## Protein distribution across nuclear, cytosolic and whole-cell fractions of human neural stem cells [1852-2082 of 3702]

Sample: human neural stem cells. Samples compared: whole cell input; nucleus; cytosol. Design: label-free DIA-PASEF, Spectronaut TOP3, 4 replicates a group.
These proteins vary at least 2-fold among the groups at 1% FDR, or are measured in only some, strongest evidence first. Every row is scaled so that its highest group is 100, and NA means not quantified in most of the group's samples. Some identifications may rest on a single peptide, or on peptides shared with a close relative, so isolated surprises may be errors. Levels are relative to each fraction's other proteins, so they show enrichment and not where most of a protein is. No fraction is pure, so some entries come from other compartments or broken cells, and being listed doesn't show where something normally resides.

{"gene": "HNRNPH1", "protein": "Heterogeneous nuclear ribonucleoprotein H", "whole cell input": 47, "nucleus": 100, "cytosol": 38}
{"gene": "PSMB3", "protein": "Proteasome subunit beta type-3", "whole cell input": 77, "nucleus": 30, "cytosol": 100}
{"gene": "HAT1", "protein": "Histone acetyltransferase type B catalytic subunit", "whole cell input": 90, "nucleus": 32, "cytosol": 100}
{"gene": "TIPRL", "protein": "TIP41-like protein", "whole cell input": 93, "nucleus": 29, "cytosol": 100}
{"gene": "CTNND1", "protein": "Catenin delta-1", "whole cell input": 46, "nucleus": 100, "cytosol": 34}
{"gene": "NARS2", "protein": "Asparaginyl-tRNA synthetase", "whole cell input": 80, "nucleus": 28, "cytosol": 100}
{"gene": "ATP6V1H", "protein": "V-type proton ATPase subunit H", "whole cell input": 87, "nucleus": 33, "cytosol": 100}
{"gene": "SIN3A", "protein": "Paired amphipathic helix protein Sin3a", "whole cell input": 37, "nucleus": 100, "cytosol": 26}
{"gene": "HIPK1", "protein": "Homeodomain-interacting protein kinase 1", "whole cell input": 23, "nucleus": 100, "cytosol": 40}
{"gene": "AKT1S1", "protein": "Proline-rich AKT1 substrate 1", "whole cell input": 85, "nucleus": 34, "cytosol": 100}
{"gene": "QTRT1", "protein": "Queuine tRNA-ribosyltransferase catalytic subunit 1", "whole cell input": 86, "nucleus": 29, "cytosol": 100}
{"gene": "SFMBT2", "protein": "Scm-like with four MBT domains protein 2", "whole cell input": 28, "nucleus": 100, "cytosol": 75}
{"gene": "GFM2", "protein": "Ribosome-releasing factor 2, mitochondrial", "whole cell input": 76, "nucleus": 29, "cytosol": 100}
{"gene": "GCDH", "protein": "Glutaryl-CoA dehydrogenase, mitochondrial", "whole cell input": 90, "nucleus": 33, "cytosol": 100}
{"gene": "FAM118B", "protein": "Protein FAM118B", "whole cell input": 84, "nucleus": 27, "cytosol": 100}
{"gene": "MFSD3", "protein": "Major facilitator superfamily domain-containing protein 3", "whole cell input": 52, "nucleus": 100, "cytosol": 36}
{"gene": "INO80B", "protein": "INO80 complex subunit B", "whole cell input": 22, "nucleus": 100, "cytosol": 36}
{"gene": "MEIS3P2", "protein": "Putative homeobox protein Meis3-like 2", "whole cell input": 34, "nucleus": 100, "cytosol": 16}
{"gene": "PHF3", "protein": "PHD finger protein 3", "whole cell input": 31, "nucleus": 100, "cytosol": 23}
{"gene": "PUS3", "protein": "tRNA pseudouridine(38/39) synthase", "whole cell input": 83, "nucleus": 25, "cytosol": 100}
{"gene": "TMEM35B", "protein": "Transmembrane protein 35B", "whole cell input": 48, "nucleus": 100, "cytosol": 28}
{"gene": "PPP2R5D", "protein": "Serine/threonine-protein phosphatase 2A 56 kDa regulatory subunit delta isoform", "whole cell input": 95, "nucleus": 36, "cytosol": 100}
{"gene": "UBXN1", "protein": "UBX domain-containing protein 1", "whole cell input": 100, "nucleus": 32, "cytosol": 91}
{"gene": "SEPTIN9", "protein": "Septin-9", "whole cell input": 89, "nucleus": 33, "cytosol": 100}
{"gene": "HSPE1", "protein": "10 kDa heat shock protein, mitochondrial", "whole cell input": 76, "nucleus": 25, "cytosol": 100}
{"gene": "ERO1A", "protein": "ERO1-like protein alpha", "whole cell input": 92, "nucleus": 31, "cytosol": 100}
{"gene": "UIMC1", "protein": "BRCA1-A complex subunit RAP80", "whole cell input": 35, "nucleus": 100, "cytosol": 29}
{"gene": "SART3", "protein": "Spliceosome associated factor 3, U4/U6 recycling protein", "whole cell input": 88, "nucleus": 40, "cytosol": 100}
{"gene": "SMN1", "protein": "Survival motor neuron protein", "whole cell input": 86, "nucleus": 36, "cytosol": 100}
{"gene": "YJU2B", "protein": "Probable splicing factor YJU2B", "whole cell input": 38, "nucleus": 100, "cytosol": 31}
{"gene": "NXN", "protein": "Nucleoredoxin", "whole cell input": 93, "nucleus": 35, "cytosol": 100}
{"gene": "TTC1", "protein": "Tetratricopeptide repeat protein 1", "whole cell input": 87, "nucleus": 29, "cytosol": 100}
{"gene": "NHLRC2", "protein": "NHL repeat-containing protein 2", "whole cell input": 84, "nucleus": 28, "cytosol": 100}
{"gene": "ANKRD11", "protein": "Ankyrin repeat domain-containing protein 11", "whole cell input": 31, "nucleus": 100, "cytosol": 27}
{"gene": "DUSP12", "protein": "Dual specificity protein phosphatase 12", "whole cell input": 81, "nucleus": 33, "cytosol": 100}
{"gene": "HDDC3", "protein": "Guanosine-3',5'-bis(diphosphate) 3'-pyrophosphohydrolase MESH1", "whole cell input": 83, "nucleus": 27, "cytosol": 100}
{"gene": "SEPTIN3", "protein": "Neuronal-specific septin-3", "whole cell input": 100, "nucleus": 29, "cytosol": 100}
{"gene": "FOXG1", "protein": "Forkhead box protein G1", "whole cell input": 43, "nucleus": 100, "cytosol": 30}
{"gene": "RPS15", "protein": "Small ribosomal subunit protein uS19", "whole cell input": 87, "nucleus": 38, "cytosol": 100}
{"gene": "UBE2G1", "protein": "Ubiquitin-conjugating enzyme E2 G1", "whole cell input": 92, "nucleus": 26, "cytosol": 100}
{"gene": "TTC5", "protein": "Tetratricopeptide repeat protein 5", "whole cell input": 83, "nucleus": 33, "cytosol": 100}
{"gene": "KLHL36", "protein": "Kelch-like protein 36", "whole cell input": "NA", "nucleus": 100, "cytosol": 19}
{"gene": "ACSF3", "protein": "Malonate--CoA ligase ACSF3, mitochondrial", "whole cell input": 81, "nucleus": 30, "cytosol": 100}
{"gene": "RABGGTB", "protein": "Geranylgeranyl transferase type-2 subunit beta", "whole cell input": 88, "nucleus": 29, "cytosol": 100}
{"gene": "SOX2", "protein": "Transcription factor SOX-2", "whole cell input": 39, "nucleus": 100, "cytosol": 21}
{"gene": "SNRPD1", "protein": "Small nuclear ribonucleoprotein Sm D1", "whole cell input": 35, "nucleus": 100, "cytosol": 42}
{"gene": "HNRNPD", "protein": "Heterogeneous nuclear ribonucleoprotein D0", "whole cell input": 40, "nucleus": 100, "cytosol": 43}
{"gene": "BCLAF3", "protein": "BCLAF1 and THRAP3 family member 3", "whole cell input": 41, "nucleus": 100, "cytosol": 27}
{"gene": "NFKB2", "protein": "Nuclear factor NF-kappa-B p100 subunit", "whole cell input": 67, "nucleus": 29, "cytosol": 100}
{"gene": "TFE3", "protein": "Transcription factor E3", "whole cell input": 50, "nucleus": 100, "cytosol": 32}
{"gene": "CC2D2A", "protein": "Coiled-coil and C2 domain-containing protein 2A", "whole cell input": 48, "nucleus": 100, "cytosol": 35}
{"gene": "PLEKHG3", "protein": "Pleckstrin homology domain-containing family G member 3", "whole cell input": 38, "nucleus": 100, "cytosol": 27}
{"gene": "PMPCA", "protein": "Mitochondrial-processing peptidase subunit alpha", "whole cell input": 89, "nucleus": 34, "cytosol": 100}
{"gene": "LZIC", "protein": "Protein LZIC", "whole cell input": 93, "nucleus": 25, "cytosol": 100}
{"gene": "SDF4", "protein": "45 kDa calcium-binding protein", "whole cell input": 100, "nucleus": 30, "cytosol": 92}
{"gene": "TMOD2", "protein": "Tropomodulin-2", "whole cell input": 29, "nucleus": 100, "cytosol": 40}
{"gene": "PIAS4", "protein": "E3 SUMO-protein ligase PIAS4", "whole cell input": 47, "nucleus": 100, "cytosol": 33}
{"gene": "CTBP2", "protein": "C-terminal-binding protein 2", "whole cell input": 45, "nucleus": 100, "cytosol": 32}
{"gene": "PGAM1", "protein": "Phosphoglycerate mutase 1", "whole cell input": 93, "nucleus": 28, "cytosol": 100}
{"gene": "EARS2", "protein": "Nondiscriminating glutamyl-tRNA synthetase EARS2, mitochondrial", "whole cell input": 88, "nucleus": 34, "cytosol": 100}
{"gene": "THNSL1", "protein": "Threonine synthase-like 1", "whole cell input": 92, "nucleus": 30, "cytosol": 100}
{"gene": "ARCN1", "protein": "Coatomer subunit delta", "whole cell input": 93, "nucleus": 33, "cytosol": 100}
{"gene": "AFF4", "protein": "AF4/FMR2 family member 4", "whole cell input": 46, "nucleus": 100, "cytosol": 34}
{"gene": "LGALSL", "protein": "Galectin-related protein", "whole cell input": 74, "nucleus": 28, "cytosol": 100}
{"gene": "SLC26A6", "protein": "Solute carrier family 26 member 6", "whole cell input": 45, "nucleus": 100, "cytosol": 32}
{"gene": "ACAD10", "protein": "Acyl-CoA dehydrogenase family member 10", "whole cell input": 90, "nucleus": 29, "cytosol": 100}
{"gene": "ZFP1", "protein": "Zinc finger protein 1 homolog", "whole cell input": 44, "nucleus": 100, "cytosol": 30}
{"gene": "VBP1", "protein": "Prefoldin subunit 3", "whole cell input": 97, "nucleus": 32, "cytosol": 100}
{"gene": "TST", "protein": "Thiosulfate sulfurtransferase", "whole cell input": 90, "nucleus": 32, "cytosol": 100}
{"gene": "ZFTA", "protein": "Zinc finger translocation-associated protein", "whole cell input": 35, "nucleus": 100, "cytosol": 29}
{"gene": "EXOC7", "protein": "Exocyst complex component 7", "whole cell input": 81, "nucleus": 35, "cytosol": 100}
{"gene": "PGD", "protein": "6-phosphogluconate dehydrogenase, decarboxylating", "whole cell input": 95, "nucleus": 29, "cytosol": 100}
{"gene": "NSL1", "protein": "Kinetochore-associated protein NSL1 homolog", "whole cell input": 43, "nucleus": 100, "cytosol": 37}
{"gene": "DHX35", "protein": "Probable ATP-dependent RNA helicase DHX35", "whole cell input": 44, "nucleus": 100, "cytosol": 36}
{"gene": "NUDT14", "protein": "Uridine diphosphate glucose pyrophosphatase NUDT14", "whole cell input": 82, "nucleus": 31, "cytosol": 100}
{"gene": "HUS1", "protein": "Checkpoint protein HUS1", "whole cell input": 86, "nucleus": 34, "cytosol": 100}
{"gene": "SNRPC", "protein": "U1 small nuclear ribonucleoprotein C", "whole cell input": 42, "nucleus": 100, "cytosol": 35}
{"gene": "RBM3", "protein": "RNA-binding protein 3", "whole cell input": 38, "nucleus": 100, "cytosol": 30}
{"gene": "RANBP9", "protein": "Ran-binding protein 9", "whole cell input": 72, "nucleus": 33, "cytosol": 100}
{"gene": "TRAF2", "protein": "TNF receptor-associated factor 2", "whole cell input": 81, "nucleus": 36, "cytosol": 100}
{"gene": "ABCC4", "protein": "ATP-binding cassette sub-family C member 4", "whole cell input": 54, "nucleus": 100, "cytosol": 29}
{"gene": "SOX1", "protein": "Transcription factor SOX-1", "whole cell input": 41, "nucleus": 100, "cytosol": 28}
{"gene": "BNC2", "protein": "Zinc finger protein basonuclin-2", "whole cell input": 46, "nucleus": 100, "cytosol": 23}
{"gene": "NEK3", "protein": "Serine/threonine-protein kinase Nek3", "whole cell input": 93, "nucleus": 31, "cytosol": 100}
{"gene": "ZC3H18", "protein": "Zinc finger CCCH domain-containing protein 18", "whole cell input": 31, "nucleus": 100, "cytosol": 31}
{"gene": "GOT2", "protein": "Aspartate aminotransferase, mitochondrial", "whole cell input": 75, "nucleus": 26, "cytosol": 100}
{"gene": "ESD", "protein": "S-formylglutathione hydrolase", "whole cell input": 91, "nucleus": 29, "cytosol": 100}
{"gene": "FTSJ3", "protein": "pre-rRNA 2'-O-ribose RNA methyltransferase FTSJ3", "whole cell input": 41, "nucleus": 100, "cytosol": 36}
{"gene": "PFDN2", "protein": "Prefoldin subunit 2", "whole cell input": 84, "nucleus": 28, "cytosol": 100}
{"gene": "PPP4R3A", "protein": "Serine/threonine-protein phosphatase 4 regulatory subunit 3A", "whole cell input": 84, "nucleus": 31, "cytosol": 100}
{"gene": "TRNT1", "protein": "CCA tRNA nucleotidyltransferase 1, mitochondrial", "whole cell input": 78, "nucleus": 30, "cytosol": 100}
{"gene": "VCP", "protein": "Transitional endoplasmic reticulum ATPase", "whole cell input": 89, "nucleus": 34, "cytosol": 100}
{"gene": "CARS1", "protein": "Cysteine--tRNA ligase, cytoplasmic", "whole cell input": 98, "nucleus": 36, "cytosol": 100}
{"gene": "KIF21A", "protein": "Kinesin-like protein KIF21A", "whole cell input": 78, "nucleus": 35, "cytosol": 100}
{"gene": "DARS1", "protein": "Aspartate--tRNA ligase, cytoplasmic", "whole cell input": 88, "nucleus": 35, "cytosol": 100}
{"gene": "ASB3", "protein": "Ankyrin repeat and SOCS box protein 3", "whole cell input": 41, "nucleus": 100, "cytosol": 35}
{"gene": "NT5DC2", "protein": "5'-nucleotidase domain-containing protein 2", "whole cell input": 84, "nucleus": 36, "cytosol": 100}
{"gene": "SNX7", "protein": "Sorting nexin-7", "whole cell input": 77, "nucleus": 32, "cytosol": 100}
{"gene": "RELCH", "protein": "RAB11-binding protein RELCH", "whole cell input": 86, "nucleus": 31, "cytosol": 100}
{"gene": "CA2", "protein": "Carbonic anhydrase 2", "whole cell input": 83, "nucleus": 25, "cytosol": 100}
{"gene": "MAP2K6", "protein": "Dual specificity mitogen-activated protein kinase kinase 6", "whole cell input": 87, "nucleus": 29, "cytosol": 100}
{"gene": "ARFIP2", "protein": "Arfaptin-2", "whole cell input": 70, "nucleus": 30, "cytosol": 100}
{"gene": "EXOC4", "protein": "Exocyst complex component 4", "whole cell input": 100, "nucleus": 38, "cytosol": 100}
{"gene": "TARS1", "protein": "Threonine--tRNA ligase 1, cytoplasmic", "whole cell input": 93, "nucleus": 34, "cytosol": 100}
{"gene": "FABP7", "protein": "Fatty acid-binding protein, brain", "whole cell input": 93, "nucleus": 19, "cytosol": 100}
{"gene": "NOP56", "protein": "Nucleolar protein 56", "whole cell input": 24, "nucleus": 100, "cytosol": 28}
{"gene": "PSMB2", "protein": "Proteasome subunit beta type-2", "whole cell input": 87, "nucleus": 30, "cytosol": 100}
{"gene": "CASZ1", "protein": "Zinc finger protein castor homolog 1", "whole cell input": 30, "nucleus": 100, "cytosol": 27}
{"gene": "RAPGEF6", "protein": "Rap guanine nucleotide exchange factor 6", "whole cell input": 100, "nucleus": 32, "cytosol": 92}
{"gene": "FRMD4B", "protein": "FERM domain-containing protein 4B", "whole cell input": 20, "nucleus": 100, "cytosol": 18}
{"gene": "PAFAH1B2", "protein": "Platelet-activating factor acetylhydrolase IB subunit alpha2", "whole cell input": 85, "nucleus": 33, "cytosol": 100}
{"gene": "DFFB", "protein": "DNA fragmentation factor subunit beta", "whole cell input": 77, "nucleus": 28, "cytosol": 100}
{"gene": "PRKAB1", "protein": "5'-AMP-activated protein kinase subunit beta-1", "whole cell input": 78, "nucleus": 36, "cytosol": 100}
{"gene": "AFTPH", "protein": "Aftiphilin", "whole cell input": 77, "nucleus": 31, "cytosol": 100}
{"gene": "NOP58", "protein": "Nucleolar protein 58", "whole cell input": 24, "nucleus": 100, "cytosol": 26}
{"gene": "BLOC1S1", "protein": "Biogenesis of lysosome-related organelles complex 1 subunit 1", "whole cell input": 79, "nucleus": 34, "cytosol": 100}
{"gene": "ATE1", "protein": "Arginyl-tRNA--protein transferase 1", "whole cell input": 88, "nucleus": 33, "cytosol": 100}
{"gene": "DEDD", "protein": "Death effector domain-containing protein", "whole cell input": 18, "nucleus": 100, "cytosol": "NA"}
{"gene": "HASPIN", "protein": "Serine/threonine-protein kinase haspin", "whole cell input": 42, "nucleus": 100, "cytosol": 30}
{"gene": "IFI16", "protein": "Gamma-interferon-inducible protein 16", "whole cell input": 35, "nucleus": 100, "cytosol": 26}
{"gene": "HSP90AB1", "protein": "Heat shock protein HSP 90-beta", "whole cell input": 94, "nucleus": 30, "cytosol": 100}
{"gene": "FAM117A", "protein": "Protein FAM117A", "whole cell input": 78, "nucleus": 32, "cytosol": 100}
{"gene": "CHUK", "protein": "Inhibitor of nuclear factor kappa-B kinase subunit alpha", "whole cell input": 77, "nucleus": 28, "cytosol": 100}
{"gene": "PANK1", "protein": "Pantothenate kinase 1", "whole cell input": 90, "nucleus": 32, "cytosol": 100}
{"gene": "GPRC5B", "protein": "G-protein coupled receptor family C group 5 member B", "whole cell input": 54, "nucleus": 100, "cytosol": 34}
{"gene": "CNOT11", "protein": "CCR4-NOT transcription complex subunit 11", "whole cell input": 83, "nucleus": 40, "cytosol": 100}
{"gene": "IQCB1", "protein": "IQ calmodulin-binding motif-containing protein 1", "whole cell input": 54, "nucleus": 31, "cytosol": 100}
{"gene": "TBCA", "protein": "Tubulin-specific chaperone A", "whole cell input": 100, "nucleus": 24, "cytosol": 93}
{"gene": "PLEKHA7", "protein": "Pleckstrin homology domain-containing family A member 7", "whole cell input": 41, "nucleus": 100, "cytosol": 25}
{"gene": "SRPX", "protein": "Sushi repeat-containing protein SRPX", "whole cell input": 38, "nucleus": 100, "cytosol": 28}
{"gene": "FRG1", "protein": "Protein FRG1", "whole cell input": 44, "nucleus": 100, "cytosol": 42}
{"gene": "SRSF3", "protein": "Serine/arginine-rich splicing factor 3", "whole cell input": 39, "nucleus": 100, "cytosol": 36}
{"gene": "GLCCI1", "protein": "Glucocorticoid-induced transcript 1 protein", "whole cell input": 86, "nucleus": 23, "cytosol": 100}
{"gene": "EIF3M", "protein": "Eukaryotic translation initiation factor 3 subunit M", "whole cell input": 85, "nucleus": 36, "cytosol": 100}
{"gene": "CENPN", "protein": "Centromere protein N", "whole cell input": 24, "nucleus": 100, "cytosol": 21}
{"gene": "WDR26", "protein": "WD repeat-containing protein 26", "whole cell input": 78, "nucleus": 31, "cytosol": 100}
{"gene": "UCHL1", "protein": "Ubiquitin carboxyl-terminal hydrolase isozyme L1", "whole cell input": 87, "nucleus": 24, "cytosol": 100}
{"gene": "ARL5B", "protein": "ADP-ribosylation factor-like protein 5B", "whole cell input": 88, "nucleus": 33, "cytosol": 100}
{"gene": "DBF4", "protein": "Protein DBF4 homolog A", "whole cell input": 46, "nucleus": 100, "cytosol": 30}
{"gene": "ECI1", "protein": "Enoyl-CoA delta isomerase 1, mitochondrial", "whole cell input": 88, "nucleus": 28, "cytosol": 100}
{"gene": "MCM2", "protein": "DNA replication licensing factor MCM2", "whole cell input": 89, "nucleus": 32, "cytosol": 100}
{"gene": "CXADR", "protein": "Coxsackievirus and adenovirus receptor", "whole cell input": 61, "nucleus": 100, "cytosol": 31}
{"gene": "TM4SF4", "protein": "Transmembrane 4 L6 family member 4", "whole cell input": 44, "nucleus": 25, "cytosol": 100}
{"gene": "EIF3F", "protein": "Eukaryotic translation initiation factor 3 subunit F", "whole cell input": 84, "nucleus": 35, "cytosol": 100}
{"gene": "GLYR1", "protein": "Cytokine-like nuclear factor N-PAC", "whole cell input": 38, "nucleus": 100, "cytosol": 29}
{"gene": "GEMIN4", "protein": "Gem-associated protein 4", "whole cell input": 79, "nucleus": 38, "cytosol": 100}
{"gene": "CENPP", "protein": "Centromere protein P", "whole cell input": 34, "nucleus": 100, "cytosol": 24}
{"gene": "NFATC2IP", "protein": "NFATC2-interacting protein", "whole cell input": 40, "nucleus": 100, "cytosol": 41}
{"gene": "ZNF397", "protein": "Zinc finger protein 397", "whole cell input": 46, "nucleus": 100, "cytosol": 34}
{"gene": "UBQLN2", "protein": "Ubiquilin-2", "whole cell input": 86, "nucleus": 28, "cytosol": 100}
{"gene": "ACTR1B", "protein": "Beta-centractin", "whole cell input": 80, "nucleus": 36, "cytosol": 100}
{"gene": "NQO2", "protein": "Ribosyldihydronicotinamide dehydrogenase [quinone]", "whole cell input": 88, "nucleus": 25, "cytosol": 100}
{"gene": "AIF1L", "protein": "Allograft inflammatory factor 1-like", "whole cell input": 36, "nucleus": 100, "cytosol": 27}
{"gene": "ZBTB9", "protein": "Zinc finger and BTB domain-containing protein 9", "whole cell input": 48, "nucleus": 100, "cytosol": 39}
{"gene": "CIAPIN1", "protein": "Anamorsin", "whole cell input": 100, "nucleus": 26, "cytosol": 100}
{"gene": "GNPDA2", "protein": "Glucosamine-6-phosphate deaminase 2", "whole cell input": 89, "nucleus": 30, "cytosol": 100}
{"gene": "PSMG1", "protein": "Proteasome assembly chaperone 1", "whole cell input": 88, "nucleus": 34, "cytosol": 100}
{"gene": "FSD1", "protein": "Fibronectin type III and SPRY domain-containing protein 1", "whole cell input": 42, "nucleus": 100, "cytosol": 38}
{"gene": "PREP", "protein": "Prolyl endopeptidase", "whole cell input": 82, "nucleus": 30, "cytosol": 100}
{"gene": "DYNC1I2", "protein": "Cytoplasmic dynein 1 intermediate chain 2", "whole cell input": 91, "nucleus": 34, "cytosol": 100}
{"gene": "LENG8", "protein": "Leukocyte receptor cluster member 8", "whole cell input": 50, "nucleus": 100, "cytosol": 37}
{"gene": "GNE", "protein": "Bifunctional UDP-N-acetylglucosamine 2-epimerase/N-acetylmannosamine kinase", "whole cell input": 96, "nucleus": 28, "cytosol": 100}
{"gene": "CRELD2", "protein": "Protein disulfide isomerase CRELD2", "whole cell input": 92, "nucleus": 29, "cytosol": 100}
{"gene": "RALGPS2", "protein": "Ras-specific guanine nucleotide-releasing factor RalGPS2", "whole cell input": 78, "nucleus": 32, "cytosol": 100}
{"gene": "HMCN1", "protein": "Hemicentin-1", "whole cell input": 96, "nucleus": 34, "cytosol": 100}
{"gene": "GLA", "protein": "Alpha-galactosidase A", "whole cell input": 100, "nucleus": 30, "cytosol": 96}
{"gene": "GID8", "protein": "Glucose-induced degradation protein 8 homolog", "whole cell input": 76, "nucleus": 37, "cytosol": 100}
{"gene": "DPF1", "protein": "Zinc finger protein neuro-d4", "whole cell input": 28, "nucleus": 100, "cytosol": "NA"}
{"gene": "AK3", "protein": "GTP:AMP phosphotransferase AK3, mitochondrial", "whole cell input": 95, "nucleus": 29, "cytosol": 100}
{"gene": "TLE4", "protein": "Transducin-like enhancer protein 4", "whole cell input": 97, "nucleus": 24, "cytosol": 100}
{"gene": "GFER", "protein": "FAD-linked sulfhydryl oxidase ALR", "whole cell input": 91, "nucleus": 31, "cytosol": 100}
{"gene": "DHX34", "protein": "Probable ATP-dependent RNA helicase DHX34", "whole cell input": 49, "nucleus": 100, "cytosol": 35}
{"gene": "TENM1", "protein": "Teneurin-1", "whole cell input": 40, "nucleus": 100, "cytosol": 20}
{"gene": "PNP", "protein": "Purine nucleoside phosphorylase", "whole cell input": 89, "nucleus": 24, "cytosol": 100}
{"gene": "PREPL", "protein": "Prolyl endopeptidase-like", "whole cell input": 81, "nucleus": 31, "cytosol": 100}
{"gene": "ARID4B", "protein": "AT-rich interactive domain-containing protein 4B", "whole cell input": 45, "nucleus": 100, "cytosol": 41}
{"gene": "RPL28", "protein": "Large ribosomal subunit protein eL28", "whole cell input": 92, "nucleus": 41, "cytosol": 100}
{"gene": "CLK4", "protein": "Dual specificity protein kinase CLK4", "whole cell input": 37, "nucleus": 100, "cytosol": 30}
{"gene": "ACTR5", "protein": "Actin-related protein 5", "whole cell input": 40, "nucleus": 100, "cytosol": 36}
{"gene": "SYNE2", "protein": "Nesprin-2", "whole cell input": 63, "nucleus": 100, "cytosol": 37}
{"gene": "SPOUT1", "protein": "28S rRNA (uridine-N(3))-methyltransferase", "whole cell input": 38, "nucleus": 100, "cytosol": 30}
{"gene": "CREB5", "protein": "Cyclic AMP-responsive element-binding protein 5", "whole cell input": 26, "nucleus": 100, "cytosol": "NA"}
{"gene": "NADSYN1", "protein": "Glutamine-dependent NAD(+) synthetase", "whole cell input": 81, "nucleus": 35, "cytosol": 100}
{"gene": "EBF3", "protein": "Transcription factor COE3", "whole cell input": 28, "nucleus": 100, "cytosol": 35}
{"gene": "IMPA2", "protein": "Inositol monophosphatase 2", "whole cell input": 97, "nucleus": 31, "cytosol": 100}
{"gene": "SH3BP5L", "protein": "SH3 domain-binding protein 5-like", "whole cell input": 82, "nucleus": 35, "cytosol": 100}
{"gene": "F8A1", "protein": "40-kDa huntingtin-associated protein", "whole cell input": 77, "nucleus": 29, "cytosol": 100}
{"gene": "WWP2", "protein": "NEDD4-like E3 ubiquitin-protein ligase WWP2", "whole cell input": 47, "nucleus": 100, "cytosol": 42}
{"gene": "PKP4", "protein": "Plakophilin-4", "whole cell input": 50, "nucleus": 100, "cytosol": 38}
{"gene": "TUBB3", "protein": "Tubulin beta-3 chain", "whole cell input": 81, "nucleus": 38, "cytosol": 100}
{"gene": "NHERF2", "protein": "Na(+)/H(+) exchange regulatory cofactor NHE-RF2", "whole cell input": 44, "nucleus": 100, "cytosol": 28}
{"gene": "SPTAN1", "protein": "Spectrin alpha chain, non-erythrocytic 1", "whole cell input": 42, "nucleus": 100, "cytosol": 37}
{"gene": "GPN1", "protein": "GPN-loop GTPase 1", "whole cell input": 86, "nucleus": 37, "cytosol": 100}
{"gene": "HNRNPU", "protein": "Heterogeneous nuclear ribonucleoprotein U", "whole cell input": 35, "nucleus": 100, "cytosol": 36}
{"gene": "ARHGAP1", "protein": "Rho GTPase-activating protein 1", "whole cell input": 92, "nucleus": 30, "cytosol": 100}
{"gene": "RLIM", "protein": "E3 ubiquitin-protein ligase RLIM", "whole cell input": 36, "nucleus": 100, "cytosol": 31}
{"gene": "HSPA9", "protein": "Stress-70 protein, mitochondrial", "whole cell input": 92, "nucleus": 36, "cytosol": 100}
{"gene": "GLO1", "protein": "Lactoylglutathione lyase", "whole cell input": 98, "nucleus": 30, "cytosol": 100}
{"gene": "PSMG2", "protein": "Proteasome assembly chaperone 2", "whole cell input": 90, "nucleus": 33, "cytosol": 100}
{"gene": "CS", "protein": "Citrate synthase, mitochondrial", "whole cell input": 89, "nucleus": 31, "cytosol": 100}
{"gene": "MOB4", "protein": "MOB-like protein phocein", "whole cell input": 86, "nucleus": 41, "cytosol": 100}
{"gene": "MAPKAPK3", "protein": "MAP kinase-activated protein kinase 3", "whole cell input": 88, "nucleus": 27, "cytosol": 100}
{"gene": "CENPK", "protein": "Centromere protein K", "whole cell input": 38, "nucleus": 100, "cytosol": 34}
{"gene": "PITPNA", "protein": "Phosphatidylinositol transfer protein alpha isoform", "whole cell input": 81, "nucleus": 28, "cytosol": 100}
{"gene": "SLC1A5", "protein": "Neutral amino acid transporter B(0)", "whole cell input": 49, "nucleus": 100, "cytosol": 33}
{"gene": "CLN5", "protein": "Bis(monoacylglycero)phosphate synthase CLN5", "whole cell input": 85, "nucleus": 29, "cytosol": 100}
{"gene": "RBM17", "protein": "Splicing factor 45", "whole cell input": 45, "nucleus": 100, "cytosol": 36}
{"gene": "PRDX6", "protein": "Peroxiredoxin-6", "whole cell input": 76, "nucleus": 32, "cytosol": 100}
{"gene": "PPP1R2", "protein": "Protein phosphatase inhibitor 2", "whole cell input": 100, "nucleus": 30, "cytosol": 73}
{"gene": "ZNF10", "protein": "Zinc finger protein 10", "whole cell input": 55, "nucleus": 100, "cytosol": 29}
{"gene": "SMAD4", "protein": "Mothers against decapentaplegic homolog 4", "whole cell input": 51, "nucleus": 100, "cytosol": 36}
{"gene": "HIBCH", "protein": "3-hydroxyisobutyryl-CoA hydrolase, mitochondrial", "whole cell input": 85, "nucleus": 32, "cytosol": 100}
{"gene": "TRMT11", "protein": "tRNA (guanine(10)-N(2))-methyltransferase TRMT11", "whole cell input": 90, "nucleus": 34, "cytosol": 100}
{"gene": "CYRIA", "protein": "CYFIP-related Rac1 interactor A", "whole cell input": 77, "nucleus": 28, "cytosol": 100}
{"gene": "COPB1", "protein": "Coatomer subunit beta", "whole cell input": 92, "nucleus": 34, "cytosol": 100}
{"gene": "CDCA7", "protein": "Cell division cycle-associated protein 7", "whole cell input": 47, "nucleus": 100, "cytosol": 22}
{"gene": "ANXA3", "protein": "Annexin A3", "whole cell input": 91, "nucleus": 32, "cytosol": 100}
{"gene": "DSTN", "protein": "Destrin", "whole cell input": 82, "nucleus": 35, "cytosol": 100}
{"gene": "JDP2", "protein": "Jun dimerization protein 2", "whole cell input": 28, "nucleus": 100, "cytosol": "NA"}
{"gene": "BTRC", "protein": "F-box/WD repeat-containing protein 1A", "whole cell input": 31, "nucleus": 100, "cytosol": 35}
{"gene": "RAP1GDS1", "protein": "Rap1 GTPase-GDP dissociation stimulator 1", "whole cell input": 88, "nucleus": 38, "cytosol": 100}
{"gene": "GNPNAT1", "protein": "Glucosamine 6-phosphate N-acetyltransferase", "whole cell input": 87, "nucleus": 28, "cytosol": 100}
{"gene": "HDAC9", "protein": "Histone deacetylase 9", "whole cell input": 37, "nucleus": 100, "cytosol": 40}
{"gene": "SCMH1", "protein": "Polycomb protein SCMH1", "whole cell input": 29, "nucleus": 100, "cytosol": 32}
{"gene": "ZNF22", "protein": "Zinc finger protein 22", "whole cell input": 30, "nucleus": 100, "cytosol": 35}
{"gene": "SP8", "protein": "Transcription factor Sp8", "whole cell input": 38, "nucleus": 100, "cytosol": 23}
{"gene": "PLPBP", "protein": "Pyridoxal phosphate homeostasis protein", "whole cell input": 88, "nucleus": 38, "cytosol": 100}
{"gene": "ACAD8", "protein": "Isobutyryl-CoA dehydrogenase, mitochondrial", "whole cell input": 86, "nucleus": 31, "cytosol": 100}
{"gene": "VCL", "protein": "Vinculin", "whole cell input": 97, "nucleus": 32, "cytosol": 100}
{"gene": "OARD1", "protein": "ADP-ribose glycohydrolase OARD1", "whole cell input": 49, "nucleus": 100, "cytosol": 39}
{"gene": "SIK3", "protein": "Serine/threonine-protein kinase SIK3", "whole cell input": 81, "nucleus": 32, "cytosol": 100}